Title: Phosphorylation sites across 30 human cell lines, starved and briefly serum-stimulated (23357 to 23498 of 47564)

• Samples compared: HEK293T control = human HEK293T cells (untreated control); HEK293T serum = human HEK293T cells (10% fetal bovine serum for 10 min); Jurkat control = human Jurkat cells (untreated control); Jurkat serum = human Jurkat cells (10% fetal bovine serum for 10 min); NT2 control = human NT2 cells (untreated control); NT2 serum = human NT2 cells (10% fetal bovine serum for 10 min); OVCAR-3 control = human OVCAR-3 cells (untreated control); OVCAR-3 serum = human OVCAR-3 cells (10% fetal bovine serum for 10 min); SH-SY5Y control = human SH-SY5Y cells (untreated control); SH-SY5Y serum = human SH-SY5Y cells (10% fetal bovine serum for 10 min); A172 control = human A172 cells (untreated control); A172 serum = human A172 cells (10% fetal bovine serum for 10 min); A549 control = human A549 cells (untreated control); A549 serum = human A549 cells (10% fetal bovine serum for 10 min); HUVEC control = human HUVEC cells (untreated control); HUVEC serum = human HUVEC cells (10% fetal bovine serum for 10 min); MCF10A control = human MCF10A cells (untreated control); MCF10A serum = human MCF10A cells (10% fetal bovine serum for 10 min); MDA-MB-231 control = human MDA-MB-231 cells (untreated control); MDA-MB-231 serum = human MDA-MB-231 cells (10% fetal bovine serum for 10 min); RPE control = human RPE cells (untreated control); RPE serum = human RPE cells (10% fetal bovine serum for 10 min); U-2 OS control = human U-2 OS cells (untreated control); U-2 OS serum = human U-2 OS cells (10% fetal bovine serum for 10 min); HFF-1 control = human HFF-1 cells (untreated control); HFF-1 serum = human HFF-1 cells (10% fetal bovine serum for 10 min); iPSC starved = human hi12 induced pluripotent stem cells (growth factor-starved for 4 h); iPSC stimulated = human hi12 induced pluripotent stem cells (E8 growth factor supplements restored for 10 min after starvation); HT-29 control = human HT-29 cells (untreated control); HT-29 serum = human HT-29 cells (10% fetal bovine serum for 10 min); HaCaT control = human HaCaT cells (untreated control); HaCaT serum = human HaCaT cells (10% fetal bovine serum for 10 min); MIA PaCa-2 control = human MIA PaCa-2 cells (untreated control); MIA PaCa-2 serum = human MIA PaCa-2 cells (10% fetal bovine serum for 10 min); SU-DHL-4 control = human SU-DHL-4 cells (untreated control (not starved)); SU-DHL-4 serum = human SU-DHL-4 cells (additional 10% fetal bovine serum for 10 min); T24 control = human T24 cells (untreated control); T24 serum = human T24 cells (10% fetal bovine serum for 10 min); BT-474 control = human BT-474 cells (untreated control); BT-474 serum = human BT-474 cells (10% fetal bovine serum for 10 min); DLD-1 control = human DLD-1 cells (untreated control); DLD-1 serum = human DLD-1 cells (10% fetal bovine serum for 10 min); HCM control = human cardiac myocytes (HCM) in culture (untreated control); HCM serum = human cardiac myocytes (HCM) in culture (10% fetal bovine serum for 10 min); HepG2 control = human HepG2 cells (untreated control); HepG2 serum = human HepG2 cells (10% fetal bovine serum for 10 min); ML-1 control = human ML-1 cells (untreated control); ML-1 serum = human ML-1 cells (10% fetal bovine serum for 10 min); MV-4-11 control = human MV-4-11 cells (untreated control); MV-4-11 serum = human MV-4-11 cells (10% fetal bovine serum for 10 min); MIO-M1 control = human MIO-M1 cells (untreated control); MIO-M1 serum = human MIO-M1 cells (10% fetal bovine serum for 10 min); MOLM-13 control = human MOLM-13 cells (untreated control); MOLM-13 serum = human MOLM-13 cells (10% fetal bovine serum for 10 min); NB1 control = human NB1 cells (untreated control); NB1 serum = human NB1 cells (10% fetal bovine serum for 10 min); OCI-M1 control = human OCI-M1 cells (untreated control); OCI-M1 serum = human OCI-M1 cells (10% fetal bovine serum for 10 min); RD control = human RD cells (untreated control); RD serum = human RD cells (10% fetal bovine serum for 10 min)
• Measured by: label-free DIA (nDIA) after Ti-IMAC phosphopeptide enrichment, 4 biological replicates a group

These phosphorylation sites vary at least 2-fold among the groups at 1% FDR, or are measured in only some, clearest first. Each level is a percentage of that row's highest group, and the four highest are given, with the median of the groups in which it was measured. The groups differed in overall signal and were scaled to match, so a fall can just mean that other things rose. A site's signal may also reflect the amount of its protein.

• SEMA6B T848 [Q9H3T3] — HUVEC control (100), HUVEC serum (88), U-2 OS control (46), ML-1 serum (45), median of 16 (25)
• MARK2 S624 [Q7KZI7] — OVCAR-3 serum (100), OVCAR-3 control (69), BT-474 serum (62), T24 serum (58), median of 22 (9)
• ITSN2 T573 [Q9NZM3] — RD control (100), RD serum (71), T24 control (54), MDA-MB-231 serum (44), median of 54 (18)
• IRAG2 S185 [Q12912] — SU-DHL-4 control (100), SU-DHL-4 serum (89), MOLM-13 serum (21), MOLM-13 control (18), median of 10 (12)
• ZYX S143 [Q15942] — U-2 OS serum (100), RPE serum (98), iPSC stimulated (77), MV-4-11 control (69), median of 42 (13)
• CDH11 S788 [P55287] — HFF-1 control (100), HCM control (65), HFF-1 serum (52), HCM serum (42), median of 16 (7)
• SPAG5 S362 [Q96R06] — BT-474 serum (100), BT-474 control (90), T24 control (82), HaCaT serum (54), median of 44 (29)
• IRF2BP1 S66 [Q8IU81] — SH-SY5Y control (100), HepG2 control (94), SH-SY5Y serum (90), HepG2 serum (90), median of 60 (36)
• TLK2 S99 [Q86UE8] — SU-DHL-4 serum (100), SU-DHL-4 control (93), HEK293T serum (91), HEK293T control (87), median of 60 (31)
• PRR11 S291 [Q96HE9] — BT-474 control (100), MIO-M1 control (81), MIO-M1 serum (79), BT-474 serum (59), median of 28 (18)
• DNAJB2 S168 [P25686] — HCM serum (100), HFF-1 serum (75), U-2 OS serum (41), ML-1 serum (29), median of 18 (5)
• RAB36 S13 [O95755] — OVCAR-3 serum (100), NT2 control (87), HEK293T control (67), NT2 serum (55), median of 6 (55)
• NR2C2 S19 [P49116] — NB1 control (100), NB1 serum (99), U-2 OS control (80), SH-SY5Y control (80), median of 60 (39)
• ADD2 T436 [P35612] — iPSC starved (100), iPSC stimulated (91), NB1 control (68), NB1 serum (57), median of 16 (23)
• UNK S385 [Q9C0B0] — HT-29 serum (100), HT-29 control (89), Jurkat serum (84), Jurkat control (82), median of 60 (39)
• CARD10 T901 [Q9BWT7] — HUVEC control (100), HUVEC serum (98), A172 serum (58), A172 control (33), median of 24 (6)
• NUDT9 S121 [Q9BW91] — HFF-1 control (100), HFF-1 serum (90), HUVEC serum (83), RPE control (75), median of 60 (29)
• SOS1 S1205 [Q07889] — OVCAR-3 serum (100), T24 serum (86), U-2 OS serum (64), A172 serum (62), median of 24 (12)
• DOP1A S1237 [Q5JWR5] — NB1 control (100), Jurkat control (82), Jurkat serum (77), MCF10A control (70), median of 18 (27)
• RTN3 S243 [O95197] — NB1 control (100), NB1 serum (79), OCI-M1 control (<1), OCI-M1 serum (<1)
• POGZ S445 [Q7Z3K3] — NT2 control (100), NT2 serum (86), HEK293T control (81), Jurkat control (72), median of 60 (42)
• OSBPL5 Y41 [Q9H0X9] — MV-4-11 control (100), MV-4-11 serum (93), MOLM-13 control (42), MOLM-13 serum (28), median of 16 (5)
• HOXA10 S93 [P31260] — MOLM-13 serum (100), MV-4-11 serum (99), MOLM-13 control (98), MV-4-11 control (95), median of 18 (32)
• STK25 T168 [O00506] — HaCaT serum (100), DLD-1 control (86), A549 control (82), DLD-1 serum (80), median of 60 (40)
• APC S744 [P25054] — OVCAR-3 control (100), A549 serum (94), OVCAR-3 serum (91), A549 control (81), median of 60 (43)
• ZCCHC8 S598 [Q6NZY4] — SU-DHL-4 control (100), HT-29 control (93), SU-DHL-4 serum (93), HT-29 serum (91), median of 60 (36)
• LAMTOR5 S26 [O43504] — HT-29 serum (100), ML-1 control (96), HT-29 control (84), ML-1 serum (61), median of 20 (26)
• DAPL1 S10 [A0PJW8] — SU-DHL-4 control (100), SU-DHL-4 serum (98), MCF10A serum (4), MCF10A control (4), median of 10 (3)
• PCNX3 Y442 [Q9H6A9] — HaCaT serum (100), HaCaT control (88), HT-29 control (57), HT-29 serum (47), median of 26 (11)
• PDE4A S346 [P27815] — HCM serum (100), HCM control (72), OCI-M1 control (70), OCI-M1 serum (56), median of 32 (7)
• ZNF687 S351 [Q8N1G0] — HepG2 control (100), HepG2 serum (64), A172 control (57), NT2 serum (56), median of 26 (14)
• SLF2 S578 [Q8IX21] — RD serum (100), RD control (70), Jurkat control (33), HEK293T control (33), median of 16 (7)
• RAP2B S152 [P61225] — HaCaT control (100), BT-474 control (80), MIA PaCa-2 control (71), BT-474 serum (62), median of 16 (24)
• LPIN2 T291 [Q92539] — HepG2 control (100), HepG2 serum (90), MIO-M1 control (73), ML-1 control (67), median of 28 (21)
• HIVEP1 S2599 [P15822] — A172 control (100), HUVEC control (91), A172 serum (90), HUVEC serum (86), median of 60 (31)
• LMNB2 S37 [Q03252] — HFF-1 serum (100), MV-4-11 serum (88), MOLM-13 serum (76), MOLM-13 control (75), median of 60 (32)
• NIPBL S274 [Q6KC79] — MV-4-11 serum (100), MV-4-11 control (96), HT-29 serum (66), ML-1 serum (66), median of 60 (31)
• CTNNB1 S179 [P35222] — HUVEC serum (100), HCM serum (66), MIO-M1 serum (42), RPE serum (36), median of 20 (14)
• ZNF646 S930 [O15015] — MOLM-13 serum (100), MOLM-13 control (95), OCI-M1 control (87), OCI-M1 serum (84), median of 36 (21)
• TMEM201 S454 [Q5SNT2] — MIA PaCa-2 serum (100), OVCAR-3 control (91), OVCAR-3 serum (79), MIO-M1 serum (70), median of 60 (30)
• NUP160 S1147 [Q12769] — A549 control (100), A549 serum (91), OCI-M1 serum (63), OCI-M1 control (61), median of 10 (48)
• ARHGEF1 S267 [Q92888] — HCM control (100), HFF-1 control (99), BT-474 control (86), ML-1 serum (79), median of 22 (17)
• RACK1 T96 [P63244] — HCM control (100), HCM serum (79), RD control (54), HepG2 serum (44), median of 14 (21)
• PHIP S1474 [Q8WWQ0] — RD serum (100), RD control (100), OVCAR-3 serum (52), MIO-M1 serum (50), median of 6 (50)
• REST S864 [Q13127] — BT-474 serum (100), BT-474 control (93), U-2 OS control (89), MV-4-11 serum (87), median of 58 (37)
• NUMA1 S203 [Q14980] — NB1 control (100), NB1 serum (92), OCI-M1 serum (82), OCI-M1 control (77), median of 22 (20)
• AKAP12 S1674 [Q02952] — HCM serum (100), HCM control (70), HUVEC serum (48), T24 serum (46), median of 32 (15)
• TPD52L2 S12 [O43399] — T24 control (100), T24 serum (93), MDA-MB-231 serum (88), MDA-MB-231 control (78), median of 60 (34)
• TTC7B S651 [Q86TV6] — HUVEC serum (100), HUVEC control (94), MDA-MB-231 serum (47), HEK293T serum (47), median of 20 (22)
• MAP1B S1486 [P46821] — NB1 serum (100), NB1 control (93), MIO-M1 serum (78), iPSC starved (77), median of 24 (36)
• CHD9 T2113 [Q3L8U1] — MIO-M1 control (100), MCF10A serum (73), A172 control (72), ML-1 serum (61), median of 36 (10)
• C2CD5 S250 [Q86YS7] — Jurkat control (100), MDA-MB-231 control (74), MDA-MB-231 serum (55), Jurkat serum (53), median of 26 (14)
• WASF3 S235 [Q9UPY6] — SH-SY5Y serum (100), SH-SY5Y control (92), RD control (57), BT-474 serum (49), median of 26 (26)
• DNAJC2 S47 [Q99543] — MIA PaCa-2 control (100), MIA PaCa-2 serum (98), NT2 control (81), NT2 serum (73), median of 60 (29)
• CHAMP1 S416 [Q96JM3] — NT2 control (100), NT2 serum (90), SH-SY5Y control (85), iPSC stimulated (84), median of 60 (33)
• EPB41L2 S881 [O43491] — HFF-1 serum (100), HCM serum (74), U-2 OS serum (32), T24 serum (22), median of 10 (9)
• FOXC1 S521 [Q12948] — HEK293T control (100), HEK293T serum (83), HCM control (57), HCM serum (42), median of 22 (7)
• AZI2 S318 [Q9H6S1] — MCF10A serum (100), HFF-1 serum (61), NB1 serum (51), HFF-1 control (47), median of 32 (16)
• ACIN1 S838 [Q9UKV3] — SU-DHL-4 serum (100), SU-DHL-4 control (87), HEK293T control (57), HEK293T serum (54), median of 60 (26)
• BCL11B S772 [Q9C0K0] — Jurkat control (100), Jurkat serum (91), U-2 OS control (6), HT-29 control (4), median of 12 (3)
• RIN2 S306 [Q8WYP3] — T24 control (100), T24 serum (79), HUVEC serum (42), HaCaT serum (38), median of 22 (18)
• TBC1D9 S267 [Q6ZT07] — RPE control (100), HUVEC serum (75), HCM control (75), ML-1 control (63), median of 30 (22)
• INTS4 S345 [Q96HW7] — MV-4-11 control (100), MV-4-11 serum (82), Jurkat control (41), MOLM-13 control (31), median of 12 (21)
• NSUN5 T325 [Q96P11] — Jurkat control (100), Jurkat serum (94), OCI-M1 control (76), SH-SY5Y serum (70), median of 26 (19)
• SMC4 S143 [Q9NTJ3] — T24 control (100), DLD-1 serum (90), SU-DHL-4 control (86), MIO-M1 control (81), median of 48 (24)
• NOTCH2 S1745 [Q04721] — HFF-1 control (100), RPE control (40), A172 control (31), BT-474 control (30), median of 18 (11)
• ZNHIT2 S149 [Q9UHR6] — Jurkat serum (100), Jurkat control (51), MOLM-13 serum (51), MOLM-13 control (34), median of 34 (8)
• ITPR3 S2609 [Q14573] — MCF10A serum (100), MCF10A control (87), MIA PaCa-2 serum (73), A172 control (73), median of 22 (25)
• SETD2 S2080 [Q9BYW2] — MV-4-11 serum (100), SU-DHL-4 serum (97), SU-DHL-4 control (96), HEK293T control (95), median of 60 (34)
• TSC22D2 S224 [O75157] — MIO-M1 control (100), MIO-M1 serum (79), A172 serum (76), HFF-1 control (70), median of 16 (25)
• DNAJC17 S112 [Q9NVM6] — T24 control (100), HaCaT control (58), Jurkat control (56), MIA PaCa-2 control (55), median of 18 (18)
• NACA T744 [E9PAV3] — RD control (100), RD serum (92), NB1 control (30), NB1 serum (28), median of 6 (28)
• NSD3 S561 [Q9BZ95] — MOLM-13 control (100), MOLM-13 serum (90), A549 control (71), A549 serum (63), median of 60 (25)
• KRT18 S86 [P05783] — HT-29 serum (100), HT-29 control (89), T24 serum (23), T24 control (19), median of 10 (11)
• RBM7 S137 [Q9Y580] — OCI-M1 control (100), HaCaT serum (99), HEK293T control (98), Jurkat serum (97), median of 54 (48)
• CADPS S91 [Q9ULU8] — NB1 control (100), NB1 serum (88), DLD-1 control (54), DLD-1 serum (47), median of 18 (23)
• PRKAG2 S143 [Q9UGJ0] — MCF10A serum (100), MCF10A control (97), MV-4-11 serum (49), MV-4-11 control (45), median of 14 (19)
• MAN2A1 S80 [Q16706] — HFF-1 control (100), HFF-1 serum (100), RPE serum (15), RPE control (14), median of 12 (12)
• MAP1B S1276 [P46821] — NB1 serum (100), NB1 control (94), MIO-M1 serum (79), HCM serum (74), median of 28 (31)
• NHSL3 S409 [Q9P206] — HaCaT control (100), HaCaT serum (84), OVCAR-3 control (81), OVCAR-3 serum (77), median of 16 (12)
• MAPKAP1 S510 [Q9BPZ7] — HFF-1 serum (100), HCM serum (93), HFF-1 control (92), MCF10A control (85), median of 60 (34)
• MAP7D1 S41 [Q3KQU3] — iPSC starved (100), RPE control (90), HUVEC control (90), U-2 OS serum (77), median of 52 (22)
• FGD6 S228 [Q6ZV73] — A549 serum (100), A549 control (81), iPSC stimulated (48), iPSC starved (43), median of 8 (23)
• HIRIP3 S227 [Q9BW71] — Jurkat control (100), Jurkat serum (49), OVCAR-3 serum (33), T24 serum (18), median of 28 (6)
• TPR S1691 [P12270] — OVCAR-3 control (100), RD serum (96), RD control (95), OVCAR-3 serum (91), median of 32 (31)
• HABP4 S97 [Q5JVS0] — MIO-M1 serum (100), MDA-MB-231 serum (93), T24 control (82), MIA PaCa-2 serum (73), median of 34 (29)
• KDM6B S589 [O15054] — HepG2 serum (100), NB1 control (93), OCI-M1 control (55), MV-4-11 serum (51), median of 22 (28)
• PCTP S139 [Q9UKL6] — OVCAR-3 control (100), BT-474 control (100), BT-474 serum (98), OVCAR-3 serum (79), median of 32 (30)
• MAP1S S939 [Q66K74] — DLD-1 serum (100), HCM control (89), HCM serum (76), RD control (69), median of 20 (46)
• FTSJ3 S441 [Q8IY81] — U-2 OS serum (100), U-2 OS control (82), iPSC stimulated (78), OCI-M1 serum (62), median of 30 (19)
• IRF2 S271 [P14316] — RD control (100), RD serum (85), HT-29 control (69), MCF10A serum (58), median of 12 (13)
• PIGN T92 [O95427] — HepG2 control (100), HepG2 serum (97), MCF10A serum (30), MIA PaCa-2 serum (7), median of 12 (3)
• GOLGB1 S560 [Q14789] — BT-474 control (100), HepG2 serum (95), BT-474 serum (87), MIO-M1 serum (75), median of 30 (26)
• BPTF T739 [Q12830] — A172 serum (100), SH-SY5Y serum (72), HUVEC serum (72), RPE control (67), median of 30 (30)
• LMNB2 T556 [Q03252] — SU-DHL-4 control (100), SU-DHL-4 serum (92), DLD-1 control (74), HaCaT control (73), median of 26 (21)
• GATAD2A S100 [Q86YP4] — Jurkat control (100), Jurkat serum (93), MOLM-13 serum (69), NT2 control (63), median of 60 (28)
• MORF4L1 T168 [Q9UBU8] — NB1 control (100), iPSC starved (85), SH-SY5Y control (65), NB1 serum (64), median of 32 (14)
• DYNC1H1 S4162 [Q14204] — HUVEC serum (100), HCM control (53), HT-29 serum (49), MOLM-13 serum (37), median of 22 (18)
• MZF1 T162 [P28698] — OVCAR-3 serum (100), Jurkat serum (96), A172 serum (93), OVCAR-3 control (79), median of 28 (54)
• BICC1 S943 [Q9H694] — T24 control (100), T24 serum (81), HCM serum (29), HCM control (27), median of 12 (10)
• ARHGAP15 S103 [Q53QZ3] — SU-DHL-4 control (100), SU-DHL-4 serum (92), Jurkat serum (37), OCI-M1 serum (35), median of 10 (28)
• MAPK8IP1 S15 [Q9UQF2] — NB1 control (100), NB1 serum (81), SH-SY5Y control (9), SH-SY5Y serum (7), median of 10 (3)
• CEP68 S349 [Q76N32] — ML-1 serum (100), NB1 serum (97), NB1 control (88), ML-1 control (74), median of 16 (30)
• L3MBTL2 S79 [Q969R5] — MV-4-11 serum (100), MV-4-11 control (98), MOLM-13 control (63), MOLM-13 serum (35), median of 18 (7)
• PARP4 T333 [Q9UKK3] — HCM control (100), HCM serum (87), MIO-M1 serum (50), MIO-M1 control (49), median of 10 (6)
• ZNF462 S295 [Q96JM2] — iPSC starved (100), iPSC stimulated (77), NB1 control (47), SH-SY5Y control (47), median of 12 (22)
• SEC16A S296 [O15027] — BT-474 serum (100), A172 serum (92), A549 serum (58), A172 control (54), median of 38 (19)
• CHD1L S562 [Q86WJ1] — U-2 OS serum (100), MOLM-13 serum (93), U-2 OS control (89), SU-DHL-4 serum (87), median of 48 (40)
• SLC8A1 T398 [P32418] — HUVEC serum (100), iPSC stimulated (89), HFF-1 serum (32), HCM serum (31), median of 16 (4)
• TNKS1BP1 S882 [Q9C0C2] — MCF10A serum (100), HaCaT serum (42), HaCaT control (27), NT2 serum (26), median of 40 (9)
• UBE4B S238 [O95155] — NT2 serum (100), NT2 control (88), OVCAR-3 control (80), iPSC starved (75), median of 58 (34)
• MAP1A S1013 [P78559] — HCM serum (100), Jurkat control (94), MIO-M1 serum (84), Jurkat serum (79), median of 18 (29)
• CHD7 T2153 [Q9P2D1] — HepG2 control (100), HepG2 serum (98), SH-SY5Y control (58), DLD-1 serum (37), median of 22 (18)
• FAM117B T12 [Q6P1L5] — NT2 control (100), NT2 serum (82), MIO-M1 serum (60), MIO-M1 control (57), median of 12 (45)
• SPATA33 S19 [Q96N06] — NT2 control (100), MIO-M1 serum (88), HepG2 control (83), NT2 serum (76), median of 26 (19)
• LAT2 S167 [Q9GZY6] — MOLM-13 control (100), MOLM-13 serum (88), MV-4-11 control (53), MV-4-11 serum (45), median of 10 (19)
• SCN9A S694 [Q15858] — RD serum (100), RD control (81), HFF-1 serum (42), RPE serum (39), median of 12 (8)
• MDH1 S188 [P40925] — HCM control (100), HCM serum (95), BT-474 serum (25), MV-4-11 serum (21), median of 12 (19)
• CD2BP2 S195 [O95400] — SH-SY5Y control (100), SH-SY5Y serum (88), HEK293T control (84), SU-DHL-4 control (82), median of 60 (34)
• CBLB Y802 [Q13191] — A172 control (100), A172 serum (57), iPSC stimulated (49), HUVEC serum (45), median of 36 (13)
• SNX18 S233 [Q96RF0] — HFF-1 serum (100), MIO-M1 serum (23), HFF-1 control (23), OVCAR-3 serum (14), median of 10 (10)
• EMSY S1213 [Q7Z589] — HT-29 serum (100), HT-29 control (96), BT-474 serum (79), OVCAR-3 control (78), median of 60 (43)
• TAF9B S147 [Q9HBM6] — T24 control (100), HEK293T serum (96), HEK293T control (91), T24 serum (86), median of 28 (45)
• AKAP13 S1683 [Q12802] — OVCAR-3 control (100), ML-1 control (99), OVCAR-3 serum (89), RD control (84), median of 36 (14)
• KAT5 S190 [Q92993] — BT-474 serum (100), DLD-1 serum (62), OVCAR-3 serum (60), T24 serum (54), median of 8 (2)
• GSTM3 S2 [P21266] — DLD-1 control (100), MDA-MB-231 serum (73), DLD-1 serum (64), MDA-MB-231 control (59), median of 26 (23)
• MIDEAS S461 [Q6PJG2] — MCF10A control (100), MV-4-11 serum (90), MV-4-11 control (89), MCF10A serum (88), median of 60 (43)
• MED13L S878 [Q71F56] — MV-4-11 serum (100), MV-4-11 control (85), A549 serum (84), A549 control (83), median of 60 (35)
• NUDT22 S296 [Q9BRQ3] — HaCaT control (100), BT-474 serum (92), HaCaT serum (82), HT-29 serum (72), median of 22 (44)
• GPATCH2L S10 [Q9NWQ4] — iPSC starved (100), iPSC stimulated (97), RPE control (23), MDA-MB-231 serum (22), median of 24 (13)
• SPEN S725 [Q96T58] — HEK293T control (100), HEK293T serum (80), SH-SY5Y control (54), Jurkat control (52), median of 60 (26)
• KDM5A S970 [P29375] — HepG2 serum (100), DLD-1 serum (99), DLD-1 control (98), HepG2 control (84), median of 28 (31)
• TOPBP1 S888 [Q92547] — SU-DHL-4 control (100), NT2 control (95), NT2 serum (85), SU-DHL-4 serum (82), median of 54 (34)
• ARHGEF7 S123 [Q14155] — HUVEC control (100), HUVEC serum (91), HCM serum (4), HCM control (<1)
• UIMC1 S653 [Q96RL1] — SU-DHL-4 control (100), SU-DHL-4 serum (85), Jurkat serum (77), MV-4-11 control (71), median of 60 (24)
• HSPD1 S232 [P10809] — HepG2 control (100), HepG2 serum (90), Jurkat control (58), Jurkat serum (43), median of 20 (13)
• IWS1 S248 [Q96ST2] — Jurkat control (100), SU-DHL-4 serum (93), MIA PaCa-2 control (80), HaCaT control (65), median of 10 (52)
• SSH1 S894 [Q8WYL5] — HCM control (100), MCF10A serum (53), A549 serum (40), HUVEC serum (40), median of 36 (8)
• AHCTF1 S1283 [Q8WYP5] — A172 control (100), A172 serum (94), MDA-MB-231 serum (92), MIA PaCa-2 serum (91), median of 60 (59)
• SCAF1 S874 [Q9H7N4] — HT-29 serum (100), HT-29 control (93), NB1 serum (70), HUVEC control (65), median of 60 (40)
• MIGA2 S276 [Q7L4E1] — HFF-1 control (100), HFF-1 serum (80), HaCaT control (63), BT-474 control (63), median of 60 (28)
• LRFN4 S565 [Q6PJG9] — OCI-M1 control (100), OCI-M1 serum (83), NT2 control (82), NT2 serum (56), median of 26 (11)